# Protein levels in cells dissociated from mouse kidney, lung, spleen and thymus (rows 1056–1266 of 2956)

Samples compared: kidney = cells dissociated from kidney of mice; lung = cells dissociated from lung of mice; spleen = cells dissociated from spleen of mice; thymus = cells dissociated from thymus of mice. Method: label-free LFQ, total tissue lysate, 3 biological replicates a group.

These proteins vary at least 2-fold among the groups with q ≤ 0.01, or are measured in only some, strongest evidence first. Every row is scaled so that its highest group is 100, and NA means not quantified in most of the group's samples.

Symbol	kidney	lung	spleen	thymus
Rmdn1	100	26	4	4
Emc3	100	13	21	18
Esyt2	12	100	36	50
Dhx15	NA	6	63	100
Eef1a1	18	45	66	100
Mrpl1	100	8	15	22
Hmox1	NA	11	100	NA
Rpl18	17	46	81	100
Snrpb/Snrpn	NA	16	72	100
Csk	NA	16	100	48
Atpaf2	100	NA	9	12
Mgst1	9	100	NA	NA
Fcrla	NA	8	100	NA
Dcakd	100	22	12	20
Sptb	28	100	7	12
Hspe1	100	57	21	20
Echdc3	100	10	NA	NA
Ada	NA	NA	13	100
Rap2a	NA	100	13	16
Aga	34	100	13	12
Timp3	NA	100	8	NA
Slc25a22	100	44	23	14
Ndufa4	100	47	13	8
Alyref	10	33	38	100
Arhgef6	NA	10	87	100
Parvb	NA	100	7	NA
Cct4	21	18	78	100
Rpl10a	18	32	83	100
Cars2	100	28	10	11
Ppt1	10	100	24	36
Mcu	66	100	10	19
Lnpep	14	51	100	32
Dhrs7b	100	95	13	11
Asl	100	7	11	9
Atp6v1a	100	44	20	19
Tuba1b	18	67	43	100
Rpl13a	14	30	81	100
Ywhaq	20	29	100	99
Apool	54	100	16	15
Mrpl13	100	15	26	45
Pdia5	100	NA	5	NA
Susd2	100	9	NA	NA
Ndufb5	100	12	4	15
Slc16a1	54	69	16	100
Wdr77	NA	10	23	100
Ybx1	14	20	51	100
Dnaja2	16	37	76	100
Ap2a1	15	20	100	89
Chordc1	NA	7	43	100
Cd28	NA	NA	11	100
Agrn	10	100	NA	NA
Rpl12	19	35	92	100
Pdia6	42	100	27	18
Mrps35	100	16	12	21
Satb1	NA	NA	6	100
Tcf7	NA	NA	7	100
Glrx3	NA	11	17	100
Ptgr3	100	43	13	9
Acp6	100	47	6	6
Hpcal1	15	48	40	100
Gfus	11	45	95	100
Psma4	15	63	83	100
Pnpt1	100	24	16	16
Cul1	NA	6	65	100
Atp6v1d	100	25	14	15
Ehd4	NA	100	21	11
Cd81	100	65	11	NA
Opa3	100	35	NA	11
Adss2	14	17	56	100
Rpl7	12	40	69	100
Fubp1	NA	14	62	100
Rpl7a	16	51	73	100
Ehd2	10	100	NA	NA
Dusp3	13	100	8	NA
Psmd2	11	52	69	100
Abcb7	100	28	18	19
Prkd2	NA	12	73	100
Gm2a	100	23	20	15
Mrps24	100	8	5	9
Sephs1	11	33	85	100
Ctbp1	13	37	94	100
Mrpl47	100	37	17	32
Ppa1	28	16	68	100
Nsfl1c	9	23	86	100
Tubb2a/Tubb2b	20	41	21	100
Tsfm	100	29	18	22
Tmem43	18	100	28	38
Aco1	100	18	19	22
Fus	NA	14	76	100
Snrnp70	NA	5	100	41
Gnas/Gnal	46	100	17	22
Ppox	100	56	29	19
Eef1d	9	22	70	100
Mrpl39	100	26	18	21
Fxn	100	49	16	29
Cndp2	16	100	35	26
Tubb4b	22	53	50	100
H2-Q7/H2-Q9	NA	35	100	12
Serpina3k/Serpina3m	NA	100	11	NA
Rasal3	NA	9	35	100
Hexb	15	82	100	16
Dars1	21	29	65	100
Cdh1	13	100	NA	NA
Lef1	NA	NA	8	100
Rpl23	21	17	68	100
Mrpl9	100	21	8	15
Kpnb1	15	36	77	100
Rpl37a	17	31	80	100
Arhgap30	NA	12	94	100
Osbp	11	36	69	100
Snx2	14	28	100	25
Ccdc124	13	NA	87	100
Rpl27a	6	25	68	100
Mrps34	100	29	13	20
Ndufb3	100	77	21	29
Dtymk	96	28	24	100
Emc1	100	34	12	16
Srrm2	NA	100	16	13
Ptcd3	100	12	12	19
Dnajc3	100	79	21	29
Ywhae	23	46	56	100
Rpl14	15	28	67	100
Dck	NA	NA	10	100
Pabpc1	20	34	57	100
Lamc1	6	100	NA	NA
Cops4	14	30	73	100
Pfdn2	20	28	76	100
Pitrm1	100	25	18	25
Tufm	100	51	24	23
Galk1	10	12	29	100
Rps2	19	29	89	100
Rpl24	23	27	100	99
Cops5	10	16	66	100
Plp2	NA	100	3	NA
Sash3	NA	12	54	100
Plin3	NA	100	12	37
Dlg1	85	100	17	21
Yars2	100	NA	7	NA
Ergic1	73	100	26	15
Dguok	84	100	45	20
Rpl17	20	20	74	100
Ola1	12	37	54	100
Vti1b	39	100	63	18
Cbr3	NA	100	12	NA
Mtnd1	100	NA	9	16
Hdac1	NA	11	33	100
Mecp2	NA	100	NA	5
Nars1	20	39	99	100
Sh3bgrl3	NA	15	100	49
Ppp2r1a	23	32	72	100
Raver1	NA	8	95	100
Qdpr	100	59	21	27
Hp	NA	100	13	NA
Ncln	100	84	18	27
Rab6a	62	100	23	15
Txn2	100	24	19	17
Ckmt1	100	15	NA	NA
Faah	100	38	24	17
Txndc5	72	100	53	15
Safb	NA	14	100	60
Rnpep	14	75	81	100
Caprin1	9	NA	44	100
Wars1	13	88	100	69
Pde12	11	7	48	100
Cyb5r1	100	37	9	NA
Mmab	100	48	9	NA
Pycard	NA	17	48	100
Mrps7	100	27	18	34
Nln	85	100	34	16
Gsto1	34	100	25	20
Dhx9	14	21	100	78
Rps6ka5	NA	9	47	100
Aldh18a1	8	100	69	85
Tkt	23	66	92	100
Mrps23	100	64	11	20
Ucp1	100	NA	NA	5
Prdx6	16	100	57	59
Rpl3	18	32	72	100
Sypl1	18	100	9	NA
Psph	NA	16	50	100
Yy1	NA	5	47	100
Pgp	15	44	100	80
Spcs1	14	67	100	51
Tmx3	19	100	26	26
Mrps5	100	13	11	30
Arl3	16	NA	14	100
Thumpd1	NA	14	93	100
Ecpas	7	NA	49	100
Timm10b	100	37	11	NA
Btk	NA	8	100	NA
Rpl26	15	52	78	100
Edc4	NA	8	37	100
Rhoa	20	100	46	44
Mrps27	100	19	16	19
Cdk2	NA	NA	11	100
Ptbp3	NA	23	100	50
Mif	100	20	69	68
Rpl22	12	26	58	100
Dbi	100	31	15	20
Cyb5r3	81	100	16	NA
Vars2	100	7	14	17
Sf3a1	NA	17	100	95
Sarnp	NA	16	100	96
Ear1	NA	100	43	16
Septin6	NA	9	66	100
Gmps	NA	5	32	100
Gtf2i	10	NA	100	67
Fam177a1	NA	100	5	NA
Papss2	100	NA	7	22
Rps26	19	45	86	100
Ndufb10	100	33	13	12